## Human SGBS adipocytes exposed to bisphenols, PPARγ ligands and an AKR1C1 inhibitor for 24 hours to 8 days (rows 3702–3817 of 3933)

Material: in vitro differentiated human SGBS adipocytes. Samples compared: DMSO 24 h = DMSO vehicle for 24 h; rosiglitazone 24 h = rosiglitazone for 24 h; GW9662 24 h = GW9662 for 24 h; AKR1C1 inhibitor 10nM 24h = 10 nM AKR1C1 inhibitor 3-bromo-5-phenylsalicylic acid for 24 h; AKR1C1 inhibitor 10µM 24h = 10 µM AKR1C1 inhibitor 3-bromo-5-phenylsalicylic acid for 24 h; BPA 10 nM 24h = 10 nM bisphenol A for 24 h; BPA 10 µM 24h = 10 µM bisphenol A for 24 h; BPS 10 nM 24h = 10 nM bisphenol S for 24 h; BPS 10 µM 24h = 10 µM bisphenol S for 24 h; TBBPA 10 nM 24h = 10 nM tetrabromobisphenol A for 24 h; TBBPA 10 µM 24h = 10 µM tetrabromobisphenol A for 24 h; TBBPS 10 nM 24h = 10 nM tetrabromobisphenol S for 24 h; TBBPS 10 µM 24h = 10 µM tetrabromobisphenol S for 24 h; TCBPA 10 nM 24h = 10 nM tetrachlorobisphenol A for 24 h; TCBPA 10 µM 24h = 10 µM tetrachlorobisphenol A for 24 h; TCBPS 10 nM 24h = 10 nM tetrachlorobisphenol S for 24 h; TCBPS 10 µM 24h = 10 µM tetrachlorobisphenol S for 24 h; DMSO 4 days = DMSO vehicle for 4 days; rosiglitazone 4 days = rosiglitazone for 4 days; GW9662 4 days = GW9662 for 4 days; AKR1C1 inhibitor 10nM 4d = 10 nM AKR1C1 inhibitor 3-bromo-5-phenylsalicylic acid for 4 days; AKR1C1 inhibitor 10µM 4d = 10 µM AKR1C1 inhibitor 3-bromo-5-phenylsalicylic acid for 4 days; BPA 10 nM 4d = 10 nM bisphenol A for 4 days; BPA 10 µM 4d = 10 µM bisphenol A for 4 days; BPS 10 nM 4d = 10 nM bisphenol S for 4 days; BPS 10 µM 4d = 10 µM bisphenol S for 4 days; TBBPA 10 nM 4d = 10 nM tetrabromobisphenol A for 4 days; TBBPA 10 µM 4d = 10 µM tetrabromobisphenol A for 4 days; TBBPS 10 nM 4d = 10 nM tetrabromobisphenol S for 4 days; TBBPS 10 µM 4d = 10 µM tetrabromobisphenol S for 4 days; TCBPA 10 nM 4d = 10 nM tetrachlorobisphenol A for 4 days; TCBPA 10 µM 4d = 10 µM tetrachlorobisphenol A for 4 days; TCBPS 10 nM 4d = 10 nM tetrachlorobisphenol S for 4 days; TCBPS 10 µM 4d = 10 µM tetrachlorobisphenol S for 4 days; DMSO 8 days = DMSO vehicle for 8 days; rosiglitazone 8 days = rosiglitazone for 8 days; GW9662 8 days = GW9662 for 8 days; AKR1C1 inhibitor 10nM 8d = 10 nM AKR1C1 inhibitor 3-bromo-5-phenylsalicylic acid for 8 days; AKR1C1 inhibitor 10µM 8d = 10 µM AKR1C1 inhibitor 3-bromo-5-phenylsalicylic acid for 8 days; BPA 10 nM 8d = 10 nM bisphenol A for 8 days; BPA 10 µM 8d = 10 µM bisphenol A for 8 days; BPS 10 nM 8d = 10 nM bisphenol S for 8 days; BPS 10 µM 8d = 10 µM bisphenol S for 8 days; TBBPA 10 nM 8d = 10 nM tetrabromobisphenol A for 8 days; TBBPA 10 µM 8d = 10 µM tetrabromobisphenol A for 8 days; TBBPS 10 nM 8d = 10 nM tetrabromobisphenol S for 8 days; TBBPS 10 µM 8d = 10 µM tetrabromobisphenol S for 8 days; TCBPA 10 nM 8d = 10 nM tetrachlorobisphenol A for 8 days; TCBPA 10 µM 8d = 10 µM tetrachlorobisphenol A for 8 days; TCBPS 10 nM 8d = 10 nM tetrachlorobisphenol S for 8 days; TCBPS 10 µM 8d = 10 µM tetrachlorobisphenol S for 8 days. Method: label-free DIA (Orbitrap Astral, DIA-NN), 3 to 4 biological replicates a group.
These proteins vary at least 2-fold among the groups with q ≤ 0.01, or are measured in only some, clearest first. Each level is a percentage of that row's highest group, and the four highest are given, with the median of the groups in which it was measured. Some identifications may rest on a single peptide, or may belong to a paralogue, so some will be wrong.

| Symbol | Accession | Levels |
| --- | --- | --- |
| AFF4 | Q9UHB7 | TBBPA 10 µM 8d (100), TCBPA 10 nM 24h (84), TBBPS 10 µM 24h (81), BPS 10 nM 8d (81), median of 51 (68) |
| CHCHD1 | Q96BP2 | TBBPS 10 µM 8d (100), BPS 10 µM 4d (99), rosiglitazone 8 days (97), rosiglitazone 4 days (97), median of 51 (86) |
| RWDD3 | Q9Y3V2 | TCBPS 10 nM 24h (100), TBBPA 10 nM 8d (99), TCBPS 10 nM 4d (96), TCBPA 10 nM 24h (95), median of 49 (64) |
| ZNF24 | P17028 | BPS 10 µM 24h (100), TCBPS 10 µM 8d (82), GW9662 24 h (78), rosiglitazone 24 h (78), median of 41 (53) |
| PPIH | O43447 | BPS 10 nM 24h (100), TCBPS 10 µM 4d (100), BPA 10 nM 4d (97), TBBPA 10 nM 8d (96), median of 51 (83) |
| SH3BP5 | O60239 | rosiglitazone 8 days (100), DMSO 24 h (85), TBBPA 10 µM 4d (82), TCBPA 10 nM 8d (82), median of 51 (63) |
| FBXL17 | Q9UF56 | BPA 10 µM 24h (100), rosiglitazone 8 days (95), TBBPA 10 nM 24h (89), TBBPA 10 µM 24h (87), median of 51 (73) |
| BAZ1A | Q9NRL2 | TBBPS 10 µM 24h (100), AKR1C1 inhibitor 10µM 24h (96), TCBPS 10 nM 24h (91), rosiglitazone 24 h (86), median of 51 (57) |
| MMTAG2 | Q9BU76 | TBBPA 10 µM 8d (100), TCBPA 10 µM 4d (86), AKR1C1 inhibitor 10µM 4d (82), TBBPS 10 µM 4d (78), median of 51 (61) |
| EEF1AKMT4 | P0DPD7 | DMSO 24 h (100), rosiglitazone 8 days (99), rosiglitazone 24 h (97), TBBPA 10 nM 24h (94), median of 51 (73) |
| ERCC8 | Q13216 | DMSO 24 h (100), TCBPS 10 µM 24h (92), BPS 10 µM 4d (87), TBBPA 10 µM 4d (82), median of 49 (59) |
| DCAF5 | Q96JK2 | TCBPA 10 nM 24h (100), TBBPS 10 µM 8d (95), TBBPA 10 µM 24h (95), AKR1C1 inhibitor 10nM 8d (93), median of 51 (81) |
| BBS4 | Q96RK4 | TBBPA 10 µM 8d (100), DMSO 4 days (77), TCBPA 10 µM 8d (75), BPA 10 µM 24h (66), median of 51 (51) |
| PFDN1 | O60925 | TCBPA 10 nM 4d (100), TBBPS 10 µM 8d (97), AKR1C1 inhibitor 10µM 4d (95), BPS 10 µM 4d (94), median of 51 (69) |
| SEC61A2 | Q9H9S3 | TBBPA 10 µM 8d (100), AKR1C1 inhibitor 10µM 8d (87), rosiglitazone 8 days (84), TBBPA 10 µM 4d (83), median of 51 (64) |
| MED4 | Q9NPJ6 | TBBPS 10 µM 8d (100), TCBPA 10 nM 4d (95), TCBPA 10 µM 24h (93), TCBPS 10 nM 8d (92), median of 51 (74) |
| MBD3 | O95983 | TCBPA 10 µM 24h (100), TCBPS 10 µM 24h (98), TBBPS 10 µM 8d (98), TBBPS 10 µM 4d (95), median of 51 (73) |
| ZMYM2 | Q9UBW7 | AKR1C1 inhibitor 10nM 8d (100), BPS 10 nM 24h (90), rosiglitazone 24 h (87), BPA 10 µM 8d (82), median of 51 (66) |
| NACC2 | Q96BF6 | BPS 10 µM 24h (100), TCBPS 10 nM 24h (97), DMSO 24 h (95), BPS 10 nM 24h (95), median of 50 (51) |
| CPNE7 | Q9UBL6 | TBBPA 10 µM 8d (100), DMSO 4 days (74), BPS 10 nM 8d (68), BPS 10 nM 4d (68), median of 51 (51) |
| FSTL1 | Q12841 | TBBPA 10 µM 8d (100), BPA 10 nM 8d (93), AKR1C1 inhibitor 10nM 8d (84), BPA 10 µM 8d (81), median of 51 (64) |
| DCAF10 | Q5QP82 | rosiglitazone 24 h (100), DMSO 24 h (93), rosiglitazone 4 days (91), GW9662 24 h (90), median of 51 (61) |
| LSM3 | P62310 | TBBPS 10 µM 8d (100), TBBPA 10 µM 4d (82), TCBPS 10 µM 8d (79), TBBPA 10 µM 8d (77), median of 51 (59) |
| AIRIM | Q9NX04 | TBBPS 10 µM 4d (100), TCBPS 10 µM 4d (94), TBBPS 10 nM 4d (85), TBBPS 10 µM 8d (84), median of 50 (59) |
| RHBDF2 | Q6PJF5 | AKR1C1 inhibitor 10nM 24h (100), GW9662 24 h (99), rosiglitazone 24 h (95), AKR1C1 inhibitor 10nM 8d (95), median of 48 (61) |
| HSCB | Q8IWL3 | TCBPS 10 µM 4d (100), TBBPS 10 µM 8d (93), TBBPA 10 nM 4d (85), rosiglitazone 8 days (84), median of 51 (68) |
| BOLA3 | Q53S33 | TBBPS 10 µM 8d (100), TCBPS 10 nM 24h (87), TCBPS 10 µM 8d (84), TCBPS 10 µM 4d (74), median of 51 (62) |
| NAB2 | Q15742 | DMSO 24 h (100), BPA 10 nM 4d (85), BPS 10 nM 4d (83), BPS 10 nM 8d (82), median of 51 (63) |
| CEP43 | O95684 | BPA 10 nM 24h (100), rosiglitazone 8 days (95), BPS 10 µM 24h (91), TCBPS 10 µM 4d (87), median of 51 (59) |
| DCP2 | Q8IU60 | TBBPA 10 µM 24h (100), rosiglitazone 4 days (94), TCBPA 10 µM 4d (93), TCBPS 10 nM 24h (92), median of 51 (72) |
| MED27 | Q6P2C8 | DMSO 24 h (100), rosiglitazone 24 h (97), BPS 10 µM 24h (85), BPS 10 nM 24h (82), median of 51 (68) |
| TBPL1 | P62380 | TBBPA 10 µM 8d (100), TCBPA 10 µM 8d (83), TBBPA 10 µM 4d (82), TCBPA 10 µM 4d (76), median of 51 (49) |
| IFT70A | Q86WT1 | TBBPA 10 µM 8d (100), TCBPA 10 µM 8d (98), BPS 10 nM 8d (92), TBBPA 10 µM 24h (91), median of 51 (73) |
| YEATS2 | Q9ULM3 | AKR1C1 inhibitor 10nM 8d (100), BPS 10 nM 8d (85), BPA 10 nM 8d (81), AKR1C1 inhibitor 10µM 24h (72), median of 47 (46) |
| LRP8 | Q14114 | BPA 10 nM 24h (100), TBBPA 10 µM 24h (96), TCBPA 10 nM 24h (92), TBBPS 10 nM 24h (90), median of 49 (65) |
| COMMD6 | Q7Z4G1 | TBBPS 10 µM 8d (100), BPA 10 µM 24h (93), TCBPS 10 nM 8d (84), BPA 10 nM 24h (83), median of 51 (57) |
| ZBED1 | O96006 | rosiglitazone 24 h (100), DMSO 8 days (96), GW9662 8 days (91), rosiglitazone 4 days (88), median of 50 (65) |
| SLC8A1 | P32418 | TBBPA 10 µM 8d (100), TCBPS 10 nM 4d (96), GW9662 24 h (88), BPA 10 µM 24h (78), median of 44 (53) |
| COL4A3 | Q01955 | TCBPS 10 nM 4d (100), TBBPS 10 µM 4d (99), TBBPS 10 nM 4d (97), AKR1C1 inhibitor 10µM 24h (94), median of 21 (81) |
| PER1 | O15534 | AKR1C1 inhibitor 10nM 4d (100), TBBPA 10 nM 4d (99), BPA 10 nM 24h (92), AKR1C1 inhibitor 10µM 4d (89), median of 46 (57) |
| DUSP11 | O75319 | rosiglitazone 24 h (100), TBBPA 10 µM 24h (96), DMSO 24 h (87), BPA 10 nM 24h (82), median of 50 (47) |
| POM121C | A8CG34 | TBBPA 10 µM 8d (100), TCBPA 10 µM 8d (89), rosiglitazone 24 h (83), BPA 10 µM 24h (78), median of 51 (60) |
| NEK4 | P51957 | BPS 10 µM 4d (100), TCBPS 10 nM 8d (92), TBBPA 10 nM 4d (87), BPS 10 nM 8d (87), median of 51 (66) |
| POLE3 | Q9NRF9 | TCBPS 10 µM 24h (100), TCBPS 10 µM 4d (99), TBBPS 10 µM 4d (97), TBBPA 10 nM 4d (90), median of 51 (71) |
| ULBP3 | Q9BZM4 | BPS 10 nM 8d (100), rosiglitazone 8 days (93), GW9662 4 days (90), BPA 10 µM 8d (84), median of 50 (61) |
| NEDD9 | Q14511 | TBBPS 10 nM 4d (100), AKR1C1 inhibitor 10nM 4d (93), TBBPA 10 nM 4d (90), BPS 10 nM 24h (90), median of 49 (52) |
| SAAL1 | Q96ER3 | TBBPA 10 µM 4d (100), AKR1C1 inhibitor 10nM 8d (98), BPA 10 µM 24h (94), TBBPA 10 µM 8d (92), median of 51 (64) |
| USP9Y | O00507 | BPS 10 nM 8d (100), BPA 10 µM 8d (95), AKR1C1 inhibitor 10nM 8d (93), TCBPS 10 nM 8d (88), median of 51 (56) |
| RASSF8 | Q8NHQ8 | TBBPA 10 nM 24h (100), DMSO 8 days (93), DMSO 24 h (90), BPA 10 µM 24h (89), median of 50 (63) |
| TXNDC17 | Q9BRA2 | TBBPS 10 µM 8d (100), TCBPA 10 nM 4d (100), DMSO 4 days (94), BPA 10 nM 24h (89), median of 51 (68) |
| NOM1 | Q5C9Z4 | BPS 10 µM 4d (100), BPS 10 nM 8d (99), BPA 10 nM 4d (98), AKR1C1 inhibitor 10nM 8d (94), median of 51 (71) |
| CA13 | Q8N1Q1 | TBBPA 10 µM 8d (100), BPA 10 nM 24h (73), AKR1C1 inhibitor 10nM 8d (71), TBBPA 10 µM 4d (70), median of 51 (57) |
| MADD | Q8WXG6 | TBBPA 10 µM 8d (100), TBBPA 10 µM 4d (80), TCBPA 10 µM 8d (73), GW9662 24 h (64), median of 51 (49) |
| GANC | Q8TET4 | DMSO 4 days (100), AKR1C1 inhibitor 10nM 8d (95), BPS 10 nM 24h (76), AKR1C1 inhibitor 10nM 4d (74), median of 28 (52) |
| GRAMD1B | Q3KR37 | rosiglitazone 8 days (100), TCBPA 10 nM 8d (74), BPA 10 nM 4d (68), AKR1C1 inhibitor 10nM 24h (63), median of 49 (46) |
| UQCC4 | Q4G0I0 | TBBPA 10 µM 8d (100), GW9662 24 h (99), rosiglitazone 8 days (83), DMSO 24 h (79), median of 51 (58) |
| APOL3 | O95236 | rosiglitazone 8 days (100), rosiglitazone 4 days (83), TCBPS 10 µM 4d (73), TCBPS 10 nM 4d (70), median of 51 (49) |
| DMWD | Q09019 | TCBPA 10 nM 24h (100), TCBPA 10 nM 4d (86), DMSO 24 h (82), GW9662 8 days (81), median of 51 (59) |
| ISCA2 | Q86U28 | TCBPS 10 µM 8d (100), TBBPS 10 µM 8d (97), TBBPA 10 µM 8d (76), TCBPA 10 nM 4d (72), median of 49 (50) |
| CNEP1R1 | Q8N9A8 | TBBPA 10 µM 8d (100), AKR1C1 inhibitor 10nM 8d (82), BPA 10 µM 8d (82), TBBPS 10 nM 8d (81), median of 51 (64) |
| ANKS6 | Q68DC2 | rosiglitazone 24 h (100), TCBPA 10 µM 24h (94), TCBPS 10 nM 8d (91), rosiglitazone 4 days (85), median of 45 (65) |
| PGAP6 | Q9HCN3 | BPA 10 nM 8d (100), BPS 10 µM 8d (94), TBBPS 10 nM 24h (91), TCBPA 10 nM 8d (91), median of 51 (63) |
| GALNT4 | Q8N4A0 | TBBPS 10 µM 24h (100), TCBPA 10 µM 8d (93), TBBPA 10 µM 4d (91), TCBPA 10 nM 24h (89), median of 51 (70) |
| SLC39A6 | Q13433 | GW9662 24 h (100), rosiglitazone 24 h (100), DMSO 24 h (98), rosiglitazone 8 days (91), median of 51 (55) |
| PFKFB4 | Q16877 | TCBPA 10 nM 8d (100), TCBPA 10 nM 4d (95), DMSO 4 days (91), TBBPS 10 nM 4d (86), median of 25 (61) |
| BICC1 | Q9H694 | TBBPA 10 µM 8d (100), BPA 10 µM 8d (98), GW9662 24 h (93), AKR1C1 inhibitor 10nM 24h (91), median of 51 (76) |
| PLD1 | Q13393 | TBBPA 10 µM 8d (100), BPS 10 nM 8d (90), GW9662 8 days (89), TCBPA 10 nM 8d (87), median of 51 (66) |
| DROSHA | Q9NRR4 | TBBPS 10 nM 8d (100), TCBPS 10 µM 4d (86), TBBPS 10 nM 4d (81), TBBPS 10 µM 4d (81), median of 51 (55) |
| HOMER1 | Q86YM7 | TBBPA 10 µM 4d (100), TBBPS 10 µM 4d (97), TBBPS 10 nM 24h (94), BPA 10 µM 24h (91), median of 51 (62) |
| CFI | P05156 | TCBPS 10 µM 8d (100), TBBPS 10 nM 24h (83), TCBPA 10 µM 24h (81), BPS 10 µM 8d (79), median of 48 (46) |
| RERE | Q9P2R6 | TCBPS 10 nM 24h (100), TBBPA 10 nM 24h (93), BPS 10 µM 24h (86), TCBPS 10 µM 24h (76), median of 51 (59) |
| ZBTB8OS | Q8IWT0 | TBBPA 10 µM 8d (100), BPS 10 nM 8d (86), BPA 10 µM 24h (78), BPS 10 µM 24h (74), median of 50 (58) |
| KALRN | O60229 | TBBPS 10 nM 8d (100), BPS 10 nM 4d (81), AKR1C1 inhibitor 10nM 4d (73), TCBPS 10 µM 4d (73), median of 51 (60) |
| BID | P55957 | TBBPA 10 µM 8d (100), rosiglitazone 8 days (72), BPA 10 nM 4d (71), TCBPA 10 µM 4d (64), median of 51 (48) |
| ZBTB7A | O95365 | rosiglitazone 24 h (100), GW9662 24 h (97), AKR1C1 inhibitor 10nM 24h (87), TCBPA 10 nM 24h (87), median of 51 (74) |
| SH3RF3 | Q8TEJ3 | BPS 10 nM 4d (100), DMSO 4 days (93), TCBPS 10 nM 8d (84), BPA 10 µM 8d (83), median of 43 (63) |
| PTK6 | Q13882 | TBBPA 10 nM 8d (100), BPA 10 µM 4d (100), BPS 10 µM 24h (100), BPA 10 nM 8d (96), median of 51 (74) |
| IKBKG | Q9Y6K9 | BPA 10 nM 24h (100), TCBPA 10 nM 24h (94), AKR1C1 inhibitor 10nM 24h (93), TBBPS 10 nM 24h (93), median of 51 (76) |
| TMEM267 | Q0VDI3 | TCBPA 10 µM 8d (100), TBBPA 10 µM 4d (76), TCBPA 10 µM 4d (74), BPA 10 µM 8d (73), median of 51 (58) |
| C22orf39 | Q6P5X5 | BPS 10 µM 4d (100), BPS 10 µM 8d (99), BPS 10 nM 4d (97), DMSO 24 h (95), median of 51 (67) |
| ROS1 | P08922 | TBBPS 10 nM 8d (100), TCBPS 10 µM 8d (98), TCBPS 10 nM 4d (92), BPS 10 nM 4d (86), median of 8 (61) |
| CCNC | P24863 | DMSO 24 h (100), TCBPS 10 µM 24h (73), TCBPA 10 nM 24h (68), TBBPS 10 µM 24h (67), median of 32 (47) |
| USP20 | Q9Y2K6 | DMSO 24 h (100), rosiglitazone 24 h (92), GW9662 24 h (75), TCBPA 10 µM 24h (73), median of 51 (56) |
| PTP4A1 | Q93096 | TBBPA 10 µM 8d (100), TCBPA 10 µM 8d (83), TBBPS 10 nM 4d (73), TBBPA 10 µM 4d (66), median of 51 (54) |
| AFTPH | Q6ULP2 | DMSO 4 days (100), TCBPA 10 nM 4d (97), GW9662 4 days (96), BPA 10 nM 24h (92), median of 51 (69) |
| CHD1 | O14646 | TCBPS 10 µM 24h (100), AKR1C1 inhibitor 10µM 24h (92), TBBPA 10 nM 24h (82), TCBPA 10 µM 24h (82), median of 51 (67) |
| TLK1 | Q9UKI8 | TCBPA 10 µM 8d (100), TCBPA 10 µM 4d (85), TBBPA 10 µM 4d (83), BPA 10 µM 8d (76), median of 51 (62) |
| LCN2 | P80188 | TCBPA 10 µM 4d (100), TCBPA 10 nM 4d (75), BPS 10 nM 4d (39) |
| METTL21A | Q8WXB1 | BPS 10 µM 8d (100), TCBPS 10 µM 8d (98), TCBPS 10 nM 4d (95), TCBPS 10 µM 4d (94), median of 50 (73) |
| LTBP3 | Q9NS15 | TBBPA 10 nM 4d (100), TCBPA 10 nM 24h (97), DMSO 8 days (87), TBBPA 10 µM 8d (83), median of 51 (59) |
| ATOX1 | O00244 | TBBPS 10 µM 8d (100), TCBPA 10 nM 4d (90), BPA 10 nM 24h (89), TCBPS 10 µM 4d (78), median of 51 (63) |
| BNIP2 | Q12982 | BPA 10 µM 8d (100), BPS 10 nM 8d (86), AKR1C1 inhibitor 10nM 8d (85), BPA 10 nM 24h (82), median of 51 (65) |
| ALG13 | Q9NP73 | BPA 10 µM 24h (100), BPA 10 nM 24h (99), TBBPS 10 µM 24h (84), rosiglitazone 8 days (83), median of 51 (60) |
| BTBD1 | Q9H0C5 | rosiglitazone 24 h (100), DMSO 4 days (86), TBBPS 10 nM 24h (86), rosiglitazone 8 days (85), median of 51 (71) |
| SLC35G2 | Q8TBE7 | TCBPA 10 nM 8d (100), BPS 10 µM 4d (97), AKR1C1 inhibitor 10µM 8d (96), BPS 10 µM 8d (96), median of 49 (74) |
| HAUS4 | Q9H6D7 | TBBPA 10 µM 4d (100), BPA 10 nM 4d (96), DMSO 4 days (95), BPA 10 nM 8d (95), median of 51 (73) |
| LRWD1 | Q9UFC0 | AKR1C1 inhibitor 10nM 8d (100), TCBPA 10 µM 24h (91), BPS 10 nM 8d (91), TBBPS 10 nM 24h (89), median of 51 (70) |
| CXXC1 | Q9P0U4 | BPA 10 µM 24h (100), TBBPS 10 nM 24h (99), TCBPA 10 µM 24h (85), TCBPS 10 nM 8d (81), median of 51 (64) |
| RNASEH1 | O60930 | BPS 10 µM 24h (100), rosiglitazone 24 h (99), GW9662 24 h (90), rosiglitazone 8 days (88), median of 51 (67) |
| SGSM3 | Q96HU1 | AKR1C1 inhibitor 10µM 8d (100), BPS 10 nM 4d (99), TBBPS 10 µM 8d (99), TCBPS 10 µM 8d (97), median of 51 (72) |
| MNAT1 | P51948 | rosiglitazone 24 h (100), DMSO 8 days (99), GW9662 24 h (88), BPA 10 nM 24h (87), median of 51 (66) |
| SPTLC3 | Q9NUV7 | AKR1C1 inhibitor 10µM 8d (100), DMSO 8 days (98), BPA 10 nM 8d (98), AKR1C1 inhibitor 10nM 8d (94), median of 35 (71) |
| RNASET2 | O00584 | TBBPS 10 µM 8d (100), TCBPS 10 nM 24h (84), TCBPS 10 µM 4d (84), TBBPS 10 µM 4d (83), median of 51 (56) |
| AR | P10275 | BPS 10 µM 8d (100), AKR1C1 inhibitor 10µM 8d (97), AKR1C1 inhibitor 10nM 8d (88), BPA 10 nM 8d (84), median of 38 (52) |
| NFE2L1 | Q14494 | TBBPA 10 µM 4d (100), TCBPA 10 µM 4d (86), BPA 10 nM 4d (86), BPS 10 nM 4d (80), median of 47 (63) |
| PAN3 | Q58A45 | TBBPS 10 nM 24h (100), TCBPS 10 nM 4d (72), TBBPA 10 nM 4d (70), GW9662 4 days (69), median of 51 (50) |
| PRCC | Q92733 | BPA 10 µM 24h (100), BPS 10 nM 24h (100), AKR1C1 inhibitor 10nM 24h (94), DMSO 8 days (92), median of 51 (74) |
| NFKBIA | P25963 | BPS 10 nM 8d (100), AKR1C1 inhibitor 10µM 8d (93), TCBPS 10 nM 8d (92), AKR1C1 inhibitor 10nM 8d (81), median of 50 (60) |
| MID2 | Q9UJV3 | rosiglitazone 8 days (100), AKR1C1 inhibitor 10µM 8d (99), TBBPA 10 µM 4d (95), TCBPS 10 µM 8d (95), median of 51 (75) |
| TRNAU1AP | Q9NX07 | BPS 10 µM 8d (100), rosiglitazone 4 days (98), TBBPS 10 nM 8d (98), AKR1C1 inhibitor 10nM 8d (97), median of 51 (79) |
| GSTCD | Q8NEC7 | TBBPA 10 µM 8d (100), TCBPA 10 µM 8d (95), TBBPA 10 µM 4d (94), TBBPA 10 nM 24h (82), median of 51 (62) |
| STXBP4 | Q6ZWJ1 | BPS 10 nM 24h (100), GW9662 8 days (100), rosiglitazone 24 h (98), BPA 10 µM 4d (98), median of 51 (86) |
| TAF9 | Q16594 | AKR1C1 inhibitor 10µM 24h (100), TBBPS 10 µM 8d (99), TBBPA 10 nM 8d (87), BPS 10 µM 24h (84), median of 51 (66) |
| SMURF1 | Q9HCE7 | TBBPA 10 µM 8d (100), TCBPS 10 nM 8d (95), TCBPS 10 µM 8d (94), BPA 10 nM 8d (94), median of 38 (62) |
| IRF9 | Q00978 | DMSO 24 h (100), GW9662 24 h (94), TCBPS 10 nM 8d (91), TCBPA 10 µM 8d (87), median of 51 (59) |
| RALGPS2 | Q86X27 | BPS 10 µM 24h (100), TCBPA 10 µM 4d (100), TCBPA 10 µM 8d (97), BPA 10 nM 4d (90), median of 51 (67) |